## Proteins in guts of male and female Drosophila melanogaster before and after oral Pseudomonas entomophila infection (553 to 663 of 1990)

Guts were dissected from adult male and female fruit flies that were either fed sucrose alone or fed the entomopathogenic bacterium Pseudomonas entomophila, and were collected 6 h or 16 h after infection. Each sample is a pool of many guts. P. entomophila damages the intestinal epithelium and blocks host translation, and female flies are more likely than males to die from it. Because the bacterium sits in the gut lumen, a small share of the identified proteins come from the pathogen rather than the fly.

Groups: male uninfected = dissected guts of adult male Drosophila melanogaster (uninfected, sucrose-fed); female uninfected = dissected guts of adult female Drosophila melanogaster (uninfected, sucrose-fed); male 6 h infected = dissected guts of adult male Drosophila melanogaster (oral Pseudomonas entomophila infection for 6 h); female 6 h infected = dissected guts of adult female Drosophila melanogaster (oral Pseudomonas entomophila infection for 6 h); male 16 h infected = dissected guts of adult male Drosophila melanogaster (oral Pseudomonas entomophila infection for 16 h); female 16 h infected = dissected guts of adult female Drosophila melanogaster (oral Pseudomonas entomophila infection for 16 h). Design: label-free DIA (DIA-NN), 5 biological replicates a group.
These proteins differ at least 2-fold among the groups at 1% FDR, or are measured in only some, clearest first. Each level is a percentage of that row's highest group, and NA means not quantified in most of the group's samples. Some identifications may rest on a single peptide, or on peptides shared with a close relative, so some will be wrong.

* ND-30 (NADH dehydrogenase [ubiquinone] iron-sulfur protein 3, mitochondrial) [Q9VZU4]  male uninfected = 36, female uninfected = 42, male 6 h infected = 92, female 6 h infected = 56, male 16 h infected = 100, female 16 h infected = 96
* hisG (ATP phosphoribosyltransferase) [Q1IE99] from Pseudomonas entomophila  male uninfected = NA, female uninfected = NA, male 6 h infected = 37, female 6 h infected = 100, male 16 h infected = 24, female 16 h infected = 36
* Coq5 (2-methoxy-6-polyprenyl-1,4-benzoquinol methylase, mitochondrial) [Q9VYF8]  male uninfected = 47, female uninfected = 36, male 6 h infected = 82, female 6 h infected = 50, male 16 h infected = 100, female 16 h infected = 82
* Dmel\CG6484 (GH21490p) [Q7K3P6]  male uninfected = 100, female uninfected = 79, male 6 h infected = 53, female 6 h infected = 43, male 16 h infected = 33, female 16 h infected = 19
* Edc3 (Enhancer of mRNA-decapping protein 3) [Q9VVI2]  male uninfected = 44, female uninfected = 36, male 6 h infected = 82, female 6 h infected = 56, male 16 h infected = 100, female 16 h infected = 88
* Dmel\CG5290 (FI02004p) [Q9VVM8]  male uninfected = 36, female uninfected = 34, male 6 h infected = 66, female 6 h infected = 77, male 16 h infected = 74, female 16 h infected = 100
* Gclc (Glutamate--cysteine ligase) [Q9W3K5]  male uninfected = 59, female uninfected = 39, male 6 h infected = 100, female 6 h infected = 73, male 16 h infected = 93, female 16 h infected = 75
* Pgls (Probable 6-phosphogluconolactonase) [Q9VZ64]  male uninfected = 74, female uninfected = 46, male 6 h infected = 94, female 6 h infected = 55, male 16 h infected = 100, female 16 h infected = 59
* Ldh (L-lactate dehydrogenase) [Q95028]  male uninfected = 43, female uninfected = 29, male 6 h infected = 100, female 6 h infected = 52, male 16 h infected = 93, female 16 h infected = 71
* Dmel\CG6191 (Uncharacterized protein, isoform C) [A0A0B4KF19]  male uninfected = 38, female uninfected = 100, male 6 h infected = 34, female 6 h infected = 33, male 16 h infected = 33, female 16 h infected = 25
* mt:CoIII (Cytochrome c oxidase subunit 3) [P00417]  male uninfected = 31, female uninfected = 100, male 6 h infected = 18, female 6 h infected = 28, male 16 h infected = 14, female 16 h infected = 21
* Aprt (Adenine phosphoribosyltransferase) [P12426]  male uninfected = 35, female uninfected = 37, male 6 h infected = 92, female 6 h infected = 82, male 16 h infected = 89, female 16 h infected = 100
* pyrC (Dihydroorotase) [Q1IE05] from Pseudomonas entomophila  male uninfected = NA, female uninfected = NA, male 6 h infected = 25, female 6 h infected = 100, male 16 h infected = 21, female 16 h infected = 32
* ORE-8 (GH20226p) [Q7K3Q2]  male uninfected = 30, female uninfected = 100, male 6 h infected = 28, female 6 h infected = 64, male 16 h infected = 64, female 16 h infected = 56
* Act42A/Act79B/Act5C/… (Actin-42A) [P02572]  male uninfected = 33, female uninfected = 36, male 6 h infected = 71, female 6 h infected = 40, male 16 h infected = 100, female 16 h infected = 81
* Alp9 (Alkaline phosphatase) [Q9VRM9]  male uninfected = 79, female uninfected = 100, male 6 h infected = 30, female 6 h infected = 36, male 16 h infected = NA, female 16 h infected = NA
* CG30291 (CDK5RAP3 protein homolog) [Q95SK3]  male uninfected = 45, female uninfected = 100, male 6 h infected = 41, female 6 h infected = 55, male 16 h infected = 37, female 16 h infected = 48
* Dmel\CG32719 (DUF4729 domain-containing protein) [Q8IRP4]  male uninfected = 30, female uninfected = 18, male 6 h infected = 48, female 6 h infected = 25, male 16 h infected = 100, female 16 h infected = 49
* Dmel\CG2540 (Gamma-glutamylcyclotransferase) [Q9VYK7]  male uninfected = 40, female uninfected = 100, male 6 h infected = 37, female 6 h infected = 62, male 16 h infected = 35, female 16 h infected = 54
* Vti1a (LD27967p) [Q9W0N6]  male uninfected = NA, female uninfected = 19, male 6 h infected = NA, female 6 h infected = 35, male 16 h infected = 100, female 16 h infected = 64
* Pglym78 (Phosphoglycerate mutase) [Q9VAN7]  male uninfected = 62, female uninfected = 34, male 6 h infected = 93, female 6 h infected = 47, male 16 h infected = 100, female 16 h infected = 66
* GS (Glutamate synthase (NADH)) [M9NFH8]  male uninfected = 91, female uninfected = 41, male 6 h infected = 100, female 6 h infected = 60, male 16 h infected = 99, female 16 h infected = 65
* CCT2 (T-complex protein 1 subunit beta) [Q9W392]  male uninfected = 42, female uninfected = 46, male 6 h infected = 55, female 6 h infected = 66, male 16 h infected = 70, female 16 h infected = 100
* TER94 (Transitional endoplasmic reticulum ATPase TER94) [Q7KN62]  male uninfected = 50, female uninfected = 40, male 6 h infected = 86, female 6 h infected = 64, male 16 h infected = 100, female 16 h infected = 96
* Dmel\CG17109 (N-acyl-aliphatic-L-amino acid amidohydrolase) [Q9VCR0]  male uninfected = 49, female uninfected = 34, male 6 h infected = 99, female 6 h infected = 71, male 16 h infected = 100, female 16 h infected = 95
* mRpL28 (Large ribosomal subunit protein bL28m) [Q9VMX0]  male uninfected = 39, female uninfected = 26, male 6 h infected = 84, female 6 h infected = 60, male 16 h infected = 85, female 16 h infected = 100
* Dmel\CG6834 (FI23918p1) [Q9VGJ7]  male uninfected = 58, female uninfected = 35, male 6 h infected = 100, female 6 h infected = 55, male 16 h infected = 92, female 16 h infected = 63
* Atg8a (Autophagy-related 8a, isoform A) [Q9W2S2]  male uninfected = 95, female uninfected = 100, male 6 h infected = 72, female 6 h infected = 69, male 16 h infected = 49, female 16 h infected = 38
* pths (ATP-dependent RNA helicase DDX47) [Q9VIF6]  male uninfected = 35, female uninfected = 65, male 6 h infected = 36, female 6 h infected = 66, male 16 h infected = 51, female 16 h infected = 100
* Idgf4 (Chitinase-like protein Idgf4) [Q9W303]  male uninfected = 39, female uninfected = 24, male 6 h infected = 48, female 6 h infected = 54, male 16 h infected = 58, female 16 h infected = 100
* Galt (Probable galactose-1-phosphate uridylyltransferase) [Q9VMA2]  male uninfected = 42, female uninfected = 34, male 6 h infected = 91, female 6 h infected = 40, male 16 h infected = 100, female 16 h infected = 54
* CG11134 (Probable methylthioribulose-1-phosphate dehydratase) [Q9VY93]  male uninfected = 45, female uninfected = 33, male 6 h infected = 84, female 6 h infected = 58, male 16 h infected = 86, female 16 h infected = 100
* Nop60B (H/ACA ribonucleoprotein complex subunit 4) [O44081]  male uninfected = 53, female uninfected = 100, male 6 h infected = 46, female 6 h infected = 82, male 16 h infected = 54, female 16 h infected = 84
* Npl4 (Nuclear protein localization protein 4 homolog) [Q9VBP9]  male uninfected = 79, female uninfected = 44, male 6 h infected = 98, female 6 h infected = 72, male 16 h infected = 100, female 16 h infected = 92
* RpS15Aa (Small ribosomal subunit protein uS8A) [P48149]  male uninfected = 49, female uninfected = 100, male 6 h infected = 34, female 6 h infected = 42, male 16 h infected = 18, female 16 h infected = 40
* Atpalpha (Sodium/potassium-transporting ATPase subunit alpha) [P13607]  male uninfected = 77, female uninfected = 36, male 6 h infected = 94, female 6 h infected = 50, male 16 h infected = 100, female 16 h infected = 67
* Hsdl2 (Hydroxysteroid dehydrogenase-like protein 2) [Q9VB10]  male uninfected = 49, female uninfected = 37, male 6 h infected = 88, female 6 h infected = 62, male 16 h infected = 100, female 16 h infected = 83
* Rpi (Ribose-5-phosphate isomerase) [Q8MLS2]  male uninfected = 100, female uninfected = 88, male 6 h infected = 72, female 6 h infected = 55, male 16 h infected = 72, female 16 h infected = 40
* RpS3 (Small ribosomal subunit protein uS3) [Q06559]  male uninfected = 62, female uninfected = 100, male 6 h infected = 46, female 6 h infected = 70, male 16 h infected = 36, female 16 h infected = 62
* pst (GH06117p) [Q8IQ80]  male uninfected = 40, female uninfected = 35, male 6 h infected = 59, female 6 h infected = 69, male 16 h infected = 65, female 16 h infected = 100
* Arc2 (Activity-regulated cytoskeleton associated protein 2) [Q7JV70]  male uninfected = 35, female uninfected = 47, male 6 h infected = 57, female 6 h infected = 68, male 16 h infected = 74, female 16 h infected = 100
* Atg3 (Autophagy-related 3) [Q9VVS6]  male uninfected = 37, female uninfected = 22, male 6 h infected = 54, female 6 h infected = 44, male 16 h infected = 100, female 16 h infected = 80
* Abca3 (ATP binding cassette subfamily A, isoform B) [Q9VRG4]  male uninfected = 79, female uninfected = 98, male 6 h infected = 64, female 6 h infected = 100, male 16 h infected = 47, female 16 h infected = 62
* Kank (Kank, isoform D) [A8DYE0]  male uninfected = 75, female uninfected = 39, male 6 h infected = 100, female 6 h infected = 45, male 16 h infected = 99, female 16 h infected = 57
* Ugt37D1 (FI03416p) [Q9VJH8]  male uninfected = 64, female uninfected = 41, male 6 h infected = 100, female 6 h infected = 66, male 16 h infected = 100, female 16 h infected = 67
* EG:BACR42I17.2 (EG:BACR42I17.2 protein) [Q9V3I0]  male uninfected = 51, female uninfected = 100, male 6 h infected = 39, female 6 h infected = 71, male 16 h infected = 32, female 16 h infected = 45
* mnl (Monalysin) [Q1I8U1] from Pseudomonas entomophila  male uninfected = NA, female uninfected = NA, male 6 h infected = 45, female 6 h infected = 100, male 16 h infected = 42, female 16 h infected = 52
* scu (3-hydroxyacyl-CoA dehydrogenase type-2) [O18404]  male uninfected = 48, female uninfected = 36, male 6 h infected = 89, female 6 h infected = 69, male 16 h infected = 100, female 16 h infected = 96
* Ar5 (LD24679p) [Q9VHX4]  male uninfected = 47, female uninfected = 41, male 6 h infected = 77, female 6 h infected = 39, male 16 h infected = 100, female 16 h infected = 79
* Odj (LD33778p) [Q9VEF0]  male uninfected = 51, female uninfected = 100, male 6 h infected = 27, female 6 h infected = 42, male 16 h infected = 28, female 16 h infected = 30
* Gba1b (Glucosylceramidase) [Q8IMY3]  male uninfected = 100, female uninfected = 94, male 6 h infected = 76, female 6 h infected = 57, male 16 h infected = 37, female 16 h infected = 33
* Nhe2 (Sodium/hydrogen exchanger) [B7YZY2]  male uninfected = 100, female uninfected = 57, male 6 h infected = 78, female 6 h infected = 45, male 16 h infected = 80, female 16 h infected = 34
* Dmel\CG14219 (NRF domain-containing protein) [Q9VWG5]  male uninfected = 47, female uninfected = 100, male 6 h infected = 23, female 6 h infected = 75, male 16 h infected = NA, female 16 h infected = 54
* Urod (Uroporphyrinogen decarboxylase) [Q9V595]  male uninfected = 35, female uninfected = 46, male 6 h infected = 64, female 6 h infected = 41, male 16 h infected = 100, female 16 h infected = 78
* RpS18 (Small ribosomal subunit protein uS13) [P41094]  male uninfected = 65, female uninfected = 100, male 6 h infected = 45, female 6 h infected = 74, male 16 h infected = 41, female 16 h infected = 59
* bonsai (Small ribosomal subunit protein uS15m) [Q8WTC1]  male uninfected = 53, female uninfected = 100, male 6 h infected = 50, female 6 h infected = 60, male 16 h infected = 39, female 16 h infected = 41
* Dmel\CG4594 (Enoyl-CoA delta isomerase 1, mitochondrial) [Q9VL67]  male uninfected = 46, female uninfected = 38, male 6 h infected = 67, female 6 h infected = 40, male 16 h infected = 100, female 16 h infected = 56
* EG:103E12.2 (GH18858p) [Q9W5B4]  male uninfected = 57, female uninfected = 100, male 6 h infected = 33, female 6 h infected = 62, male 16 h infected = 32, female 16 h infected = 50
* ValRS (Valine--tRNA ligase) [A0A0B4KF06]  male uninfected = 48, female uninfected = 39, male 6 h infected = 70, female 6 h infected = 72, male 16 h infected = 71, female 16 h infected = 100
* Dmel\CG4598 (Enoyl-CoA delta isomerase 1, mitochondrial) [Q9VL68]  male uninfected = 35, female uninfected = 46, male 6 h infected = 67, female 6 h infected = 45, male 16 h infected = 100, female 16 h infected = 72
* RtGEF (Rho-type guanine nucleotide exchange factor, isoform F) [A8DZ19]  male uninfected = 33, female uninfected = 28, male 6 h infected = 78, female 6 h infected = 37, male 16 h infected = 100, female 16 h infected = 73
* BcDNA:RH27395 (Uncharacterized protein, isoform O) [A0A0B4K897]  male uninfected = 56, female uninfected = 100, male 6 h infected = 43, female 6 h infected = 57, male 16 h infected = 38, female 16 h infected = 41
* Pmm2 (Phosphomannomutase) [Q9VTZ6]  male uninfected = 58, female uninfected = 39, male 6 h infected = 91, female 6 h infected = 84, male 16 h infected = 100, female 16 h infected = 95
* l(2)k09913 (LD15586p) [Q7K274]  male uninfected = 54, female uninfected = 33, male 6 h infected = 100, female 6 h infected = 62, male 16 h infected = 85, female 16 h infected = 73
* yata (N-terminal kinase-like protein) [Q9VAH7]  male uninfected = 89, female uninfected = 30, male 6 h infected = 93, female 6 h infected = 63, male 16 h infected = 100, female 16 h infected = 76
* Dmel\CG9864 (LP19554p) [Q494G1]  male uninfected = 33, female uninfected = 100, male 6 h infected = 32, female 6 h infected = 66, male 16 h infected = NA, female 16 h infected = 42
* Dmel\CG10550 (Uncharacterized protein, isoform B) [Q9VBS7]  male uninfected = 41, female uninfected = 27, male 6 h infected = 72, female 6 h infected = 92, male 16 h infected = 80, female 16 h infected = 100
* bic (Transcription factor BTF3) [Q7KM15]  male uninfected = 64, female uninfected = 22, male 6 h infected = 70, female 6 h infected = 76, male 16 h infected = 94, female 16 h infected = 100
* BuGZ (Bub3 interacting GLEBS and zinc finger domain protein, isoform F) [M9PBC6]  male uninfected = 35, female uninfected = NA, male 6 h infected = 75, female 6 h infected = 39, male 16 h infected = 100, female 16 h infected = 74
* Stt3A (Dolichyl-diphosphooligosaccharide--protein glycotransferase) [Q9VRE0]  male uninfected = 53, female uninfected = 100, male 6 h infected = 30, female 6 h infected = 47, male 16 h infected = 23, female 16 h infected = 41
* PCNA (Proliferating cell nuclear antigen) [P17917]  male uninfected = NA, female uninfected = 24, male 6 h infected = 25, female 6 h infected = 24, male 16 h infected = 68, female 16 h infected = 100
* Abcd3 (ATP-binding cassette sub-family D member 3) [Q9VWC8]  male uninfected = 55, female uninfected = 100, male 6 h infected = 46, female 6 h infected = 73, male 16 h infected = 35, female 16 h infected = 57
* IM33 (Immune induced molecule 33, isoform A) [Q9VQT8]  male uninfected = 28, female uninfected = 47, male 6 h infected = 20, female 6 h infected = 41, male 16 h infected = 32, female 16 h infected = 100
* Aldh7A1 (Aldehyde dehydrogenase (NAD(+))) [Q8SXQ1]  male uninfected = 43, female uninfected = 36, male 6 h infected = 100, female 6 h infected = 47, male 16 h infected = 88, female 16 h infected = 63
* Hacd2 (Very-long-chain (3R)-3-hydroxyacyl-CoA dehydratase) [Q9VJX8]  male uninfected = 80, female uninfected = 100, male 6 h infected = 55, female 6 h infected = 65, male 16 h infected = 32, female 16 h infected = 61
* goe (Protein gone early) [Q9XZ14]  male uninfected = 97, female uninfected = 38, male 6 h infected = 100, female 6 h infected = 53, male 16 h infected = 99, female 16 h infected = 52
* BcDNA:RE41194 (GEO07745p1) [Q9VWT7]  male uninfected = 41, female uninfected = 100, male 6 h infected = 25, female 6 h infected = 90, male 16 h infected = 28, female 16 h infected = 65
* Cdc42 (Cdc42 homolog) [P40793]  male uninfected = 57, female uninfected = 36, male 6 h infected = 90, female 6 h infected = 89, male 16 h infected = 91, female 16 h infected = 100
* Cyp9h1 (Probable cytochrome P450 9h1) [Q9V6H1]  male uninfected = 87, female uninfected = 57, male 6 h infected = 98, female 6 h infected = 52, male 16 h infected = 100, female 16 h infected = 43
* rplJ (Large ribosomal subunit protein uL10) [Q1IFX5] from Pseudomonas entomophila  male uninfected = NA, female uninfected = NA, male 6 h infected = 50, female 6 h infected = 100, male 16 h infected = 32, female 16 h infected = 44
* Lerp (Lysosomal enzyme receptor protein, isoform E) [A0A0B4KH68]  male uninfected = 100, female uninfected = 92, male 6 h infected = 60, female 6 h infected = 75, male 16 h infected = 40, female 16 h infected = 42
* St3 (Sulfotransferase 3, isoform C) [A0A0B4KF40]  male uninfected = 71, female uninfected = 32, male 6 h infected = 100, female 6 h infected = 68, male 16 h infected = 96, female 16 h infected = 74
* Dmel\CG14615 (RE68036p) [Q9VR51]  male uninfected = 47, female uninfected = 100, male 6 h infected = 36, female 6 h infected = 66, male 16 h infected = 41, female 16 h infected = 41
* Drip (Aquaporin) [Q9V5Z7]  male uninfected = 66, female uninfected = 100, male 6 h infected = 45, female 6 h infected = 51, male 16 h infected = 37, female 16 h infected = 39
* Ech1 [Q9W5W8]  male uninfected = 55, female uninfected = 40, male 6 h infected = 91, female 6 h infected = 73, male 16 h infected = 98, female 16 h infected = 100
* pinta (Retinol-binding protein pinta) [Q9VD09]  male uninfected = 100, female uninfected = 51, male 6 h infected = 100, female 6 h infected = 49, male 16 h infected = 78, female 16 h infected = 42
* CysRS (Cysteine--tRNA ligase, cytoplasmic) [Q7KN90]  male uninfected = 62, female uninfected = 39, male 6 h infected = 89, female 6 h infected = 76, male 16 h infected = 91, female 16 h infected = 100
* ringer (Tubulin polymerization-promoting protein homolog) [Q9VV43]  male uninfected = 93, female uninfected = 100, male 6 h infected = 65, female 6 h infected = 60, male 16 h infected = 60, female 16 h infected = 41
* GstE3 (FI01423p) [A1ZB68]  male uninfected = 53, female uninfected = 37, male 6 h infected = 93, female 6 h infected = 45, male 16 h infected = 100, female 16 h infected = 51
* UQCR-C2 (AT02348p) [Q9VV75]  male uninfected = 48, female uninfected = 43, male 6 h infected = 87, female 6 h infected = 69, male 16 h infected = 100, female 16 h infected = 99
* Ctr1B (Copper transport protein) [Q9VHS6]  male uninfected = 91, female uninfected = 100, male 6 h infected = 58, female 6 h infected = 69, male 16 h infected = 43, female 16 h infected = 39
* argC (N-acetyl-gamma-glutamyl-phosphate reductase) [Q1IFY8] from Pseudomonas entomophila  male uninfected = NA, female uninfected = NA, male 6 h infected = 35, female 6 h infected = 100, male 16 h infected = 22, female 16 h infected = 40
* lectin-30A (IP20609p) [Q6GV06]  male uninfected = 100, female uninfected = NA, male 6 h infected = 17, female 6 h infected = NA, male 16 h infected = 18, female 16 h infected = NA
* Pdi (Protein disulfide-isomerase) [P54399]  male uninfected = 53, female uninfected = 36, male 6 h infected = 81, female 6 h infected = 78, male 16 h infected = 86, female 16 h infected = 100
* Dmel\CG6984 (Enoyl-CoA hydratase domain-containing protein 3, mitochondrial) [Q7K1C3]  male uninfected = 49, female uninfected = 36, male 6 h infected = 75, female 6 h infected = 50, male 16 h infected = 100, female 16 h infected = 68
* lptD (LPS-assembly protein LptD) [Q1IG17] from Pseudomonas entomophila  male uninfected = NA, female uninfected = NA, male 6 h infected = 29, female 6 h infected = 100, male 16 h infected = 24, female 16 h infected = 41
* AOX1 (Aldehyde oxidase 1) [Q9VF53]  male uninfected = 100, female uninfected = 49, male 6 h infected = 88, female 6 h infected = 43, male 16 h infected = 84, female 16 h infected = 37
* Scot (Succinyl-CoA:3-ketoacid-coenzyme A transferase, mitochondrial) [Q9W058]  male uninfected = 62, female uninfected = 40, male 6 h infected = 90, female 6 h infected = 74, male 16 h infected = 100, female 16 h infected = 89
* Dmel\CG32483 (Retinoid-inducible serine carboxypeptidase) [Q8IRI8]  male uninfected = 62, female uninfected = 100, male 6 h infected = 26, female 6 h infected = 37, male 16 h infected = 25, female 16 h infected = NA
* MRP (Multidrug-Resistance like protein 1, isoform I) [Q7KTC0]  male uninfected = 100, female uninfected = 55, male 6 h infected = 94, female 6 h infected = 56, male 16 h infected = 72, female 16 h infected = 46
* CG12604 (Uncharacterized protein, isoform D) [Q9VZN0]  male uninfected = 42, female uninfected = 33, male 6 h infected = 55, female 6 h infected = 100, male 16 h infected = 43, female 16 h infected = 53
* Mpi (Mannose-6-phosphate isomerase) [Q9VH77]  male uninfected = 37, female uninfected = 36, male 6 h infected = 100, female 6 h infected = 56, male 16 h infected = 93, female 16 h infected = 64
* CDC50 (Cell cycle control protein 50A) [Q9VXG0]  male uninfected = 71, female uninfected = 100, male 6 h infected = 47, female 6 h infected = 59, male 16 h infected = 43, female 16 h infected = 44
* CSN5 (COP9 signalosome complex subunit 5) [Q9XZ58]  male uninfected = 22, female uninfected = NA, male 6 h infected = 55, female 6 h infected = 40, male 16 h infected = 100, female 16 h infected = 65
* Ype (Protein yippee) [Q9XZF0]  male uninfected = 62, female uninfected = 100, male 6 h infected = 50, female 6 h infected = 73, male 16 h infected = 33, female 16 h infected = 46
* Iml1 (GATOR complex protein Iml1) [Q9W0E3]  male uninfected = 75, female uninfected = 24, male 6 h infected = 95, female 6 h infected = 71, male 16 h infected = 100, female 16 h infected = 89
* alc (Alicorn, isoform A) [A1Z7Q8]  male uninfected = 41, female uninfected = 30, male 6 h infected = 80, female 6 h infected = 59, male 16 h infected = 100, female 16 h infected = 78
* hfq (RNA-binding protein Hfq) [Q1I449] from Pseudomonas entomophila  male uninfected = NA, female uninfected = NA, male 6 h infected = 26, female 6 h infected = 100, male 16 h infected = 20, female 16 h infected = 38
* LeuRS (Leucine--tRNA ligase) [Q9VQR8]  male uninfected = 55, female uninfected = 40, male 6 h infected = 71, female 6 h infected = 63, male 16 h infected = 78, female 16 h infected = 100
* spag (RNA polymerase II-associated protein 3) [Q9V3E9]  male uninfected = 64, female uninfected = 40, male 6 h infected = 93, female 6 h infected = 71, male 16 h infected = 100, female 16 h infected = 93
* CSN4 (COP9 signalosome complex subunit 4) [Q9V345]  male uninfected = 43, female uninfected = 39, male 6 h infected = 91, female 6 h infected = 62, male 16 h infected = 100, female 16 h infected = 88